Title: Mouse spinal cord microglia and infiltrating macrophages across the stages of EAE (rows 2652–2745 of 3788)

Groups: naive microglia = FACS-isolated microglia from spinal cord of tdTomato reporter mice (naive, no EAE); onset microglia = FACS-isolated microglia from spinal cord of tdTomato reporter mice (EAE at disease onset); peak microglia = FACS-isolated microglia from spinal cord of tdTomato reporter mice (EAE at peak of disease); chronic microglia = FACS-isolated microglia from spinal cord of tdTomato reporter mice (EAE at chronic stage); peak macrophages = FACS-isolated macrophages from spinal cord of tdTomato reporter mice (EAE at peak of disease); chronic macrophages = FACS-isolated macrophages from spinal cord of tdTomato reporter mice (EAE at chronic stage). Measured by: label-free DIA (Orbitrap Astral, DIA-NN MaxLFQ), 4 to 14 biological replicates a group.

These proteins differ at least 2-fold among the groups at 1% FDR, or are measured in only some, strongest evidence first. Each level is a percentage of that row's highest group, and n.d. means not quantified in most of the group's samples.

{"Symbol": "Rbm33", "Accession": "Q9CXK9", "Protein name": "RNA-binding protein 33", "naive microglia": 90, "onset microglia": 100, "peak microglia": 42, "chronic microglia": 49, "peak macrophages": 46, "chronic macrophages": 57}
{"Symbol": "Bnip3", "Accession": "O55003", "Protein name": "BCL2/adenovirus E1B 19 kDa protein-interacting protein 3", "naive microglia": "n.d.", "onset microglia": "n.d.", "peak microglia": 32, "chronic microglia": 38, "peak macrophages": 100, "chronic macrophages": "n.d."}
{"Symbol": "Arl6ip4", "Accession": "Q9JM93", "Protein name": "ADP-ribosylation factor-like protein 6-interacting protein 4", "naive microglia": 74, "onset microglia": 100, "peak microglia": 59, "chronic microglia": 61, "peak macrophages": 49, "chronic macrophages": 50}
{"Symbol": "Dennd6a", "Accession": "Q8BH65", "Protein name": "Protein DENND6A", "naive microglia": 100, "onset microglia": 86, "peak microglia": 75, "chronic microglia": 82, "peak macrophages": 44, "chronic macrophages": 65}
{"Symbol": "Arhgef12", "Accession": "Q8R4H2", "Protein name": "Rho guanine nucleotide exchange factor 12", "naive microglia": 100, "onset microglia": 78, "peak microglia": 65, "chronic microglia": 78, "peak macrophages": 33, "chronic macrophages": 43}
{"Symbol": "Zfp36l2", "Accession": "P23949", "Protein name": "mRNA decay activator protein ZFP36L2", "naive microglia": 55, "onset microglia": 55, "peak microglia": 59, "chronic microglia": 32, "peak macrophages": 58, "chronic macrophages": 100}
{"Symbol": "Etv3", "Accession": "Q8R4Z4", "Protein name": "ETS translocation variant 3", "naive microglia": 40, "onset microglia": "n.d.", "peak microglia": 63, "chronic microglia": 44, "peak macrophages": 100, "chronic macrophages": 69}
{"Symbol": "Abca3", "Accession": "Q8R420", "Protein name": "Phospholipid-transporting ATPase ABCA3", "naive microglia": 51, "onset microglia": 49, "peak microglia": 100, "chronic microglia": 54, "peak macrophages": 73, "chronic macrophages": 73}
{"Symbol": "Dctn6", "Accession": "Q9WUB4", "Protein name": "Dynactin subunit 6", "naive microglia": 49, "onset microglia": 34, "peak microglia": 66, "chronic microglia": 79, "peak macrophages": 100, "chronic macrophages": 50}
{"Symbol": "Pdcl", "Accession": "Q9DBX2", "Protein name": "Phosducin-like protein", "naive microglia": 59, "onset microglia": 48, "peak microglia": 75, "chronic microglia": 59, "peak macrophages": 89, "chronic macrophages": 100}
{"Symbol": "Slc43a1", "Accession": "Q8BSM7", "Protein name": "Large neutral amino acids transporter small subunit 3", "naive microglia": 21, "onset microglia": 100, "peak microglia": 13, "chronic microglia": "n.d.", "peak macrophages": "n.d.", "chronic macrophages": "n.d."}
{"Symbol": "Bud31", "Accession": "Q6PGH1", "Protein name": "Protein BUD31 homolog", "naive microglia": 55, "onset microglia": 55, "peak microglia": 73, "chronic microglia": 62, "peak macrophages": 100, "chronic macrophages": 35}
{"Symbol": "Cdk14", "Accession": "O35495", "Protein name": "Cyclin-dependent kinase 14", "naive microglia": 48, "onset microglia": 50, "peak microglia": 100, "chronic microglia": 84, "peak macrophages": 39, "chronic macrophages": 70}
{"Symbol": "Ddx5", "Accession": "Q61656", "Protein name": "Probable ATP-dependent RNA helicase DDX5", "naive microglia": 73, "onset microglia": 100, "peak microglia": 60, "chronic microglia": 57, "peak macrophages": 49, "chronic macrophages": 47}
{"Symbol": "Kcna1", "Accession": "P16388", "Protein name": "Potassium voltage-gated channel subfamily A member 1", "naive microglia": 65, "onset microglia": 71, "peak microglia": 100, "chronic microglia": 89, "peak macrophages": 52, "chronic macrophages": 42}
{"Symbol": "Znf146", "Accession": "Q8BQN6", "Protein name": "Zinc finger protein OZF", "naive microglia": 100, "onset microglia": 68, "peak microglia": 33, "chronic microglia": 49, "peak macrophages": 25, "chronic macrophages": "n.d."}
{"Symbol": "Prpf4", "Accession": "Q9DAW6", "Protein name": "U4/U6 small nuclear ribonucleoprotein Prp4", "naive microglia": 87, "onset microglia": 100, "peak microglia": 54, "chronic microglia": 62, "peak macrophages": 48, "chronic macrophages": 60}
{"Symbol": "Ces1c", "Accession": "P23953", "Protein name": "Carboxylesterase 1C", "naive microglia": 25, "onset microglia": 70, "peak microglia": 100, "chronic microglia": 18, "peak macrophages": 49, "chronic macrophages": 31}
{"Symbol": "Tubb4a", "Accession": "Q9D6F9", "Protein name": "Tubulin beta-4A chain", "naive microglia": 94, "onset microglia": 100, "peak microglia": 67, "chronic microglia": 59, "peak macrophages": 36, "chronic macrophages": 69}
{"Symbol": "Xaf1", "Accession": "Q5NBU8", "Protein name": "XIAP-associated factor 1", "naive microglia": 33, "onset microglia": "n.d.", "peak microglia": 72, "chronic microglia": 45, "peak macrophages": 100, "chronic macrophages": 56}
{"Symbol": "Ccr5", "Accession": "P51682", "Protein name": "C-C chemokine receptor type 5", "naive microglia": 85, "onset microglia": 81, "peak microglia": 60, "chronic microglia": 43, "peak macrophages": 100, "chronic macrophages": 82}
{"Symbol": "Atp5mk", "Accession": "Q78IK2", "Protein name": "ATP synthase F(0) complex subunit k, mitochondrial", "naive microglia": 52, "onset microglia": 48, "peak microglia": 73, "chronic microglia": 90, "peak macrophages": 100, "chronic macrophages": 37}
{"Symbol": "Baz2b", "Accession": "A2AUY4", "Protein name": "Bromodomain adjacent to zinc finger domain protein 2B", "naive microglia": 80, "onset microglia": 100, "peak microglia": 48, "chronic microglia": 49, "peak macrophages": 83, "chronic macrophages": 86}
{"Symbol": "Mrps17", "Accession": "Q9CQE3", "Protein name": "Small ribosomal subunit protein uS17m", "naive microglia": 50, "onset microglia": 51, "peak microglia": 100, "chronic microglia": 86, "peak macrophages": 66, "chronic macrophages": 40}
{"Symbol": "Gla", "Accession": "P51569", "Protein name": "Alpha-galactosidase A", "naive microglia": 44, "onset microglia": 30, "peak microglia": 52, "chronic microglia": 100, "peak macrophages": 63, "chronic macrophages": 58}
{"Symbol": "Ripor1", "Accession": "Q68FE6", "Protein name": "Rho family-interacting cell polarization regulator 1", "naive microglia": 46, "onset microglia": 45, "peak microglia": 67, "chronic microglia": 48, "peak macrophages": 100, "chronic macrophages": 87}
{"Symbol": "Gnb5", "Accession": "P62881", "Protein name": "Guanine nucleotide-binding protein subunit beta-5", "naive microglia": 100, "onset microglia": 41, "peak microglia": 58, "chronic microglia": 63, "peak macrophages": 34, "chronic macrophages": "n.d."}
{"Symbol": "Paip1", "Accession": "Q8VE62", "Protein name": "Polyadenylate-binding protein-interacting protein 1", "naive microglia": 91, "onset microglia": 85, "peak microglia": 78, "chronic microglia": 100, "peak macrophages": 62, "chronic macrophages": 47}
{"Symbol": "Serhl", "Accession": "Q9EPB5", "Protein name": "Serine hydrolase-like protein", "naive microglia": 42, "onset microglia": 49, "peak microglia": 85, "chronic microglia": 100, "peak macrophages": 67, "chronic macrophages": 64}
{"Symbol": "Mrpl46", "Accession": "Q9EQI8", "Protein name": "Large ribosomal subunit protein mL46", "naive microglia": 43, "onset microglia": 42, "peak microglia": 95, "chronic microglia": 100, "peak macrophages": 96, "chronic macrophages": 56}
{"Symbol": "Rtf1", "Accession": "A2AQ19", "Protein name": "RNA polymerase-associated protein RTF1 homolog", "naive microglia": 80, "onset microglia": 100, "peak microglia": 50, "chronic microglia": 63, "peak macrophages": 49, "chronic macrophages": 68}
{"Symbol": "Kntc1", "Accession": "Q8C3Y4", "Protein name": "Kinetochore-associated protein 1", "naive microglia": "n.d.", "onset microglia": "n.d.", "peak microglia": 88, "chronic microglia": 31, "peak macrophages": 100, "chronic macrophages": 51}
{"Symbol": "Nob1", "Accession": "Q8BW10", "Protein name": "RNA-binding protein NOB1", "naive microglia": 56, "onset microglia": 50, "peak microglia": 90, "chronic microglia": 58, "peak macrophages": 100, "chronic macrophages": 89}
{"Symbol": "Spint1", "Accession": "Q9R097", "Protein name": "Kunitz-type protease inhibitor 1", "naive microglia": 40, "onset microglia": 46, "peak microglia": 100, "chronic microglia": 62, "peak macrophages": 82, "chronic macrophages": 48}
{"Symbol": "Sart1", "Accession": "Q9Z315", "Protein name": "U4/U6.U5 tri-snRNP-associated protein 1", "naive microglia": 78, "onset microglia": 100, "peak microglia": 45, "chronic microglia": 47, "peak macrophages": 40, "chronic macrophages": 55}
{"Symbol": "Slc38a7", "Accession": "Q8BWH0", "Protein name": "Sodium-coupled neutral amino acid transporter 7", "naive microglia": 80, "onset microglia": 73, "peak microglia": 77, "chronic microglia": 100, "peak macrophages": 51, "chronic macrophages": 48}
{"Symbol": "Snx1", "Accession": "Q9WV80", "Protein name": "Sorting nexin-1", "naive microglia": 42, "onset microglia": 41, "peak microglia": 100, "chronic microglia": 66, "peak macrophages": 76, "chronic macrophages": 42}
{"Symbol": "Ndufaf5", "Accession": "A2APY7", "Protein name": "Arginine-hydroxylase NDUFAF5, mitochondrial", "naive microglia": 47, "onset microglia": 54, "peak microglia": 86, "chronic microglia": 100, "peak macrophages": 84, "chronic macrophages": 62}
{"Symbol": "Smpdl3a", "Accession": "P70158", "Protein name": "Cyclic GMP-AMP phosphodiesterase SMPDL3A", "naive microglia": 64, "onset microglia": 31, "peak microglia": 55, "chronic microglia": 52, "peak macrophages": 100, "chronic macrophages": 57}
{"Symbol": "Adck5", "Accession": "Q80V03", "Protein name": "Uncharacterized aarF domain-containing protein kinase 5", "naive microglia": 54, "onset microglia": 51, "peak microglia": 59, "chronic microglia": 100, "peak macrophages": 49, "chronic macrophages": "n.d."}
{"Symbol": "Plekhb1", "Accession": "Q9QYE9", "Protein name": "Pleckstrin homology domain-containing family B member 1", "naive microglia": 49, "onset microglia": 100, "peak microglia": 68, "chronic microglia": 72, "peak macrophages": 32, "chronic macrophages": "n.d."}
{"Symbol": "Acbd5", "Accession": "Q5XG73", "Protein name": "Acyl-CoA-binding domain-containing protein 5", "naive microglia": 100, "onset microglia": 94, "peak microglia": 89, "chronic microglia": 64, "peak macrophages": 48, "chronic macrophages": 63}
{"Symbol": "Znf687", "Accession": "Q9D2D7", "Protein name": "Zinc finger protein 687", "naive microglia": 85, "onset microglia": 100, "peak microglia": 40, "chronic microglia": 48, "peak macrophages": 48, "chronic macrophages": 47}
{"Symbol": "Fam118b", "Accession": "Q8C569", "Protein name": "Protein FAM118B", "naive microglia": 79, "onset microglia": 100, "peak microglia": 40, "chronic microglia": 56, "peak macrophages": 51, "chronic macrophages": 56}
{"Symbol": "Acsl3", "Accession": "Q9CZW4", "Protein name": "Fatty acid CoA ligase Acsl3", "naive microglia": 47, "onset microglia": 35, "peak microglia": 38, "chronic microglia": 34, "peak macrophages": 100, "chronic macrophages": 76}
{"Symbol": "Ivns1abp", "Accession": "Q920Q8", "Protein name": "Influenza virus NS1A-binding protein homolog", "naive microglia": 100, "onset microglia": 78, "peak microglia": 70, "chronic microglia": 65, "peak macrophages": 46, "chronic macrophages": 66}
{"Symbol": "Nfatc3", "Accession": "P97305", "Protein name": "Nuclear factor of activated T-cells, cytoplasmic 3", "naive microglia": 47, "onset microglia": "n.d.", "peak microglia": 51, "chronic microglia": 48, "peak macrophages": 72, "chronic macrophages": 100}
{"Symbol": "Snx3", "Accession": "O70492", "Protein name": "Sorting nexin-3", "naive microglia": 59, "onset microglia": 54, "peak microglia": 100, "chronic microglia": 93, "peak macrophages": 89, "chronic macrophages": 39}
{"Symbol": "Ndufs5", "Accession": "Q99LY9", "Protein name": "NADH dehydrogenase [ubiquinone] iron-sulfur protein 5", "naive microglia": 69, "onset microglia": 56, "peak microglia": 100, "chronic microglia": 100, "peak macrophages": 99, "chronic macrophages": 47}
{"Symbol": "Ankib1", "Accession": "Q6ZPS6", "Protein name": "Ankyrin repeat and IBR domain-containing protein 1", "naive microglia": 48, "onset microglia": 44, "peak microglia": 86, "chronic microglia": 58, "peak macrophages": 100, "chronic macrophages": 83}
{"Symbol": "Scaf4", "Accession": "Q7TSH6", "Protein name": "SR-related and CTD-associated factor 4", "naive microglia": 82, "onset microglia": 100, "peak microglia": 42, "chronic microglia": 51, "peak macrophages": 44, "chronic macrophages": 65}
{"Symbol": "Ndufb1", "Accession": "P0DN34", "Protein name": "NADH dehydrogenase [ubiquinone] 1 beta subcomplex subunit 1", "naive microglia": 64, "onset microglia": 67, "peak microglia": 69, "chronic microglia": 100, "peak macrophages": 92, "chronic macrophages": 45}
{"Symbol": "Mrpl11", "Accession": "Q9CQF0", "Protein name": "Large ribosomal subunit protein uL11m", "naive microglia": 44, "onset microglia": 47, "peak microglia": 94, "chronic microglia": 93, "peak macrophages": 100, "chronic macrophages": 51}
{"Symbol": "Tmem164", "Accession": "Q6PHN7", "Protein name": "Transmembrane protein 164", "naive microglia": "n.d.", "onset microglia": "n.d.", "peak microglia": 44, "chronic microglia": 27, "peak macrophages": 100, "chronic macrophages": "n.d."}
{"Symbol": "Cnot6", "Accession": "Q8K3P5", "Protein name": "CCR4-NOT transcription complex subunit 6", "naive microglia": "n.d.", "onset microglia": "n.d.", "peak microglia": 75, "chronic microglia": 40, "peak macrophages": 100, "chronic macrophages": 72}
{"Symbol": "Me3", "Accession": "Q8BMF3", "Protein name": "NADP-dependent malic enzyme, mitochondrial", "naive microglia": 100, "onset microglia": 99, "peak microglia": 90, "chronic microglia": 78, "peak macrophages": 32, "chronic macrophages": "n.d."}
{"Symbol": "Eloa", "Accession": "Q8CB77", "Protein name": "Elongin-A", "naive microglia": 85, "onset microglia": 100, "peak microglia": 45, "chronic microglia": 46, "peak macrophages": 40, "chronic macrophages": 54}
{"Symbol": "Emsy", "Accession": "Q8BMB0", "Protein name": "BRCA2-interacting transcriptional repressor EMSY", "naive microglia": 100, "onset microglia": 99, "peak microglia": 37, "chronic microglia": 54, "peak macrophages": 68, "chronic macrophages": 66}
{"Symbol": "Sp1", "Accession": "O89090", "Protein name": "Transcription factor Sp1", "naive microglia": 81, "onset microglia": 100, "peak microglia": 40, "chronic microglia": 42, "peak macrophages": 85, "chronic macrophages": 91}
{"Symbol": "Znf768", "Accession": "Q8R0T2", "Protein name": "Zinc finger protein 768", "naive microglia": 59, "onset microglia": 100, "peak microglia": 43, "chronic microglia": 41, "peak macrophages": 32, "chronic macrophages": 36}
{"Symbol": "Hscb", "Accession": "Q8K3A0", "Protein name": "Iron-sulfur cluster co-chaperone protein HscB", "naive microglia": 47, "onset microglia": 44, "peak microglia": 81, "chronic microglia": 100, "peak macrophages": 61, "chronic macrophages": 51}
{"Symbol": "Srsf2", "Accession": "Q62093", "Protein name": "Serine/arginine-rich splicing factor 2", "naive microglia": 78, "onset microglia": 100, "peak microglia": 52, "chronic microglia": 55, "peak macrophages": 49, "chronic macrophages": 64}
{"Symbol": "Prune1", "Accession": "Q8BIW1", "Protein name": "Exopolyphosphatase PRUNE1", "naive microglia": 51, "onset microglia": 45, "peak microglia": 62, "chronic microglia": 58, "peak macrophages": 100, "chronic macrophages": 79}
{"Symbol": "Smurf1", "Accession": "Q9CUN6", "Protein name": "E3 ubiquitin-protein ligase SMURF1", "naive microglia": 44, "onset microglia": 30, "peak microglia": "n.d.", "chronic microglia": 49, "peak macrophages": 40, "chronic macrophages": 100}
{"Symbol": "Vapa", "Accession": "Q9WV55", "Protein name": "Vesicle-associated membrane protein-associated protein A", "naive microglia": 78, "onset microglia": 79, "peak microglia": 87, "chronic microglia": 95, "peak macrophages": 100, "chronic macrophages": 49}
{"Symbol": "Eif4e2", "Accession": "Q8BMB3", "Protein name": "Eukaryotic translation initiation factor 4E type 2", "naive microglia": 34, "onset microglia": 37, "peak microglia": 64, "chronic microglia": 60, "peak macrophages": 100, "chronic macrophages": 42}
{"Symbol": "Zfp91", "Accession": "Q62511", "Protein name": "E3 ubiquitin-protein ligase ZFP91", "naive microglia": 97, "onset microglia": 100, "peak microglia": 42, "chronic microglia": 54, "peak macrophages": 53, "chronic macrophages": 59}
{"Symbol": "Pctp", "Accession": "P53808", "Protein name": "Phosphatidylcholine transfer protein", "naive microglia": 77, "onset microglia": 75, "peak microglia": 74, "chronic microglia": 100, "peak macrophages": 44, "chronic macrophages": 67}
{"Symbol": "Kiaa0319l", "Accession": "Q8K135", "Protein name": "Dyslexia-associated protein KIAA0319-like protein", "naive microglia": 83, "onset microglia": 77, "peak microglia": 100, "chronic microglia": 85, "peak macrophages": 47, "chronic macrophages": 56}
{"Symbol": "Isoc2a", "Accession": "P85094", "Protein name": "Isochorismatase domain-containing protein 2A", "naive microglia": 93, "onset microglia": 100, "peak microglia": 76, "chronic microglia": 98, "peak macrophages": 42, "chronic macrophages": 55}
{"Symbol": "Impact", "Accession": "O55091", "Protein name": "Protein IMPACT", "naive microglia": 46, "onset microglia": 46, "peak microglia": 62, "chronic microglia": 100, "peak macrophages": 43, "chronic macrophages": 44}
{"Symbol": "D17h6s53e", "Accession": "Q9Z1R4", "Protein name": "Uncharacterized protein C6orf47 homolog", "naive microglia": 51, "onset microglia": 56, "peak microglia": 72, "chronic microglia": 48, "peak macrophages": 100, "chronic macrophages": 100}
{"Symbol": "Strn4", "Accession": "P58404", "Protein name": "Striatin-4", "naive microglia": 50, "onset microglia": 51, "peak microglia": 69, "chronic microglia": 53, "peak macrophages": 100, "chronic macrophages": 87}
{"Symbol": "Piezo1", "Accession": "E2JF22", "Protein name": "Piezo-type mechanosensitive ion channel component 1", "naive microglia": 45, "onset microglia": 47, "peak microglia": 73, "chronic microglia": 52, "peak macrophages": 100, "chronic macrophages": 74}
{"Symbol": "Slc25a23", "Accession": "Q6GQS1", "Protein name": "Mitochondrial adenyl nucleotide antiporter SLC25A23", "naive microglia": 95, "onset microglia": 100, "peak microglia": 76, "chronic microglia": 71, "peak macrophages": 36, "chronic macrophages": 36}
{"Symbol": "Atg9a", "Accession": "Q68FE2", "Protein name": "Autophagy-related protein 9A", "naive microglia": 41, "onset microglia": 36, "peak microglia": 47, "chronic microglia": 48, "peak macrophages": 100, "chronic macrophages": 68}
{"Symbol": "Ddx21", "Accession": "Q9JIK5", "Protein name": "Nucleolar RNA helicase 2", "naive microglia": 79, "onset microglia": 100, "peak microglia": 51, "chronic microglia": 49, "peak macrophages": 43, "chronic macrophages": 67}
{"Symbol": "Znf691", "Accession": "Q3TDE8", "Protein name": "Zinc finger protein 691", "naive microglia": 88, "onset microglia": 100, "peak microglia": 45, "chronic microglia": 70, "peak macrophages": 40, "chronic macrophages": "n.d."}
{"Symbol": "Gabpb2", "Accession": "P81069", "Protein name": "GA-binding protein subunit beta-2", "naive microglia": 31, "onset microglia": 29, "peak microglia": 37, "chronic microglia": 36, "peak macrophages": 100, "chronic macrophages": 60}
{"Symbol": "Atxn3", "Accession": "Q9CVD2", "Protein name": "Ataxin-3", "naive microglia": 41, "onset microglia": 40, "peak microglia": 44, "chronic microglia": 51, "peak macrophages": 100, "chronic macrophages": 55}
{"Symbol": "Amz1", "Accession": "Q8BVF9", "Protein name": "Archaemetzincin-1", "naive microglia": 64, "onset microglia": 65, "peak microglia": 63, "chronic microglia": 100, "peak macrophages": 42, "chronic macrophages": 72}
{"Symbol": "Elovl1", "Accession": "Q9JLJ5", "Protein name": "Very long chain fatty acid elongase 1", "naive microglia": 48, "onset microglia": 51, "peak microglia": 85, "chronic microglia": 69, "peak macrophages": 100, "chronic macrophages": 93}
{"Symbol": "Rps14", "Accession": "P62264", "Protein name": "Small ribosomal subunit protein uS11", "naive microglia": 44, "onset microglia": 45, "peak microglia": 94, "chronic microglia": 67, "peak macrophages": 100, "chronic macrophages": 49}
{"Symbol": "Nudt3", "Accession": "Q9JI46", "Protein name": "Diphosphoinositol polyphosphate phosphohydrolase 1", "naive microglia": 100, "onset microglia": 97, "peak microglia": 73, "chronic microglia": 93, "peak macrophages": 50, "chronic macrophages": 58}
{"Symbol": "Zc3h12d", "Accession": "Q8BIY3", "Protein name": "Probable ribonuclease ZC3H12D", "naive microglia": "n.d.", "onset microglia": "n.d.", "peak microglia": 59, "chronic microglia": 40, "peak macrophages": 100, "chronic macrophages": 88}
{"Symbol": "Dnajb11", "Accession": "Q99KV1", "Protein name": "DnaJ homolog subfamily B member 11", "naive microglia": 53, "onset microglia": 47, "peak microglia": 100, "chronic microglia": 74, "peak macrophages": 97, "chronic macrophages": 69}
{"Symbol": "L2hgdh", "Accession": "Q91YP0", "Protein name": "L-2-hydroxyglutarate dehydrogenase, mitochondrial", "naive microglia": 96, "onset microglia": 100, "peak microglia": 68, "chronic microglia": 84, "peak macrophages": 42, "chronic macrophages": 56}
{"Symbol": "Ndufaf3", "Accession": "Q9JKL4", "Protein name": "NADH dehydrogenase [ubiquinone] 1 alpha subcomplex assembly factor 3", "naive microglia": 48, "onset microglia": 43, "peak microglia": 71, "chronic microglia": 100, "peak macrophages": 88, "chronic macrophages": 35}
{"Symbol": "Stx7", "Accession": "O70439", "Protein name": "Syntaxin-7", "naive microglia": 100, "onset microglia": 83, "peak microglia": 58, "chronic microglia": 58, "peak macrophages": 40, "chronic macrophages": 90}
{"Symbol": "Steep1", "Accession": "Q8VDP2", "Protein name": "STING ER exit protein", "naive microglia": 88, "onset microglia": 100, "peak microglia": 50, "chronic microglia": 72, "peak macrophages": 49, "chronic macrophages": 42}
{"Symbol": "Ccdc86", "Accession": "Q9JJ89", "Protein name": "Coiled-coil domain-containing protein 86", "naive microglia": 43, "onset microglia": 58, "peak microglia": 100, "chronic microglia": 77, "peak macrophages": 100, "chronic macrophages": 49}
{"Symbol": "Ppil4", "Accession": "Q9CXG3", "Protein name": "Peptidyl-prolyl cis-trans isomerase-like 4", "naive microglia": 90, "onset microglia": 100, "peak microglia": 48, "chronic microglia": 53, "peak macrophages": 45, "chronic macrophages": 70}
{"Symbol": "Zc2hc1a", "Accession": "Q8BJH1", "Protein name": "Zinc finger C2HC domain-containing protein 1A", "naive microglia": "n.d.", "onset microglia": "n.d.", "peak microglia": 32, "chronic microglia": 30, "peak macrophages": 100, "chronic macrophages": "n.d."}
{"Symbol": "Slc2a1", "Accession": "P17809", "Protein name": "Solute carrier family 2, facilitated glucose transporter member 1", "naive microglia": 23, "onset microglia": 35, "peak microglia": 37, "chronic microglia": 29, "peak macrophages": 100, "chronic macrophages": 56}